Amino acids and acylcarnitines in mouse quadriceps from wild-type and muscle-specific Rev-erb knockout mice at ZT10 and ZT22

Quadriceps from 8-month-old male chow-fed mice were collected at ZT10 (late light, resting phase) and ZT22 (late dark, active phase). The mice were either wild type or lacked the circadian nuclear receptors Rev-erbα/β in skeletal muscle only. Amino acids and acylcarnitines were measured by targeted positive-mode LC-MS. Acylcarnitines carry fatty acyl and branched-chain acyl groups into mitochondria, and their levels reflect fatty acid and amino acid oxidation.

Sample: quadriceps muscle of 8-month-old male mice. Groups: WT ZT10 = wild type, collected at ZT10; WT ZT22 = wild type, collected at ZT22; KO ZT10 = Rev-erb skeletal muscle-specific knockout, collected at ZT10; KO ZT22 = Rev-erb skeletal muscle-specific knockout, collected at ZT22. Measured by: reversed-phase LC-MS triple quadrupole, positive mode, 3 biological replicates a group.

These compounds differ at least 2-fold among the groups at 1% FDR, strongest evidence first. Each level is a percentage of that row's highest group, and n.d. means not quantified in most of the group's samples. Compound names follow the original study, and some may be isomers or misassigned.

  Glutamine	WT ZT10 = 13, WT ZT22 = 100, KO ZT10 = 10, KO ZT22 = 23
  Lysine	WT ZT10 = 11, WT ZT22 = 100, KO ZT10 = 13, KO ZT22 = 34
  Methionine	WT ZT10 = 24, WT ZT22 = 91, KO ZT10 = 33, KO ZT22 = 100
  CAR 5:0	WT ZT10 = 13, WT ZT22 = 100, KO ZT10 = 27, KO ZT22 = 65
  Arginine	WT ZT10 = 18, WT ZT22 = 100, KO ZT10 = 21, KO ZT22 = 36
  Threonine	WT ZT10 = 35, WT ZT22 = 44, KO ZT10 = 22, KO ZT22 = 100
  Asparagine	WT ZT10 = 23, WT ZT22 = 64, KO ZT10 = 27, KO ZT22 = 100
  Homoserine	WT ZT10 = 35, WT ZT22 = 44, KO ZT10 = 29, KO ZT22 = 100
  Tyrosine	WT ZT10 = 39, WT ZT22 = 93, KO ZT10 = 55, KO ZT22 = 100
  CAR 4:0	WT ZT10 = 43, WT ZT22 = 100, KO ZT10 = 85, KO ZT22 = 98

Glutamine, lysine and arginine peak in wild-type muscle at ZT22 and are much lower in knockout muscle at the same time; C5 acylcarnitine also peaks in wild-type muscle at ZT22 but is only moderately lower in the knockout. Threonine, asparagine, methionine and tyrosine are highest in knockout muscle at ZT22. Homoserine has the same mass as threonine and closely follows its pattern, so the two signals may not be fully separated.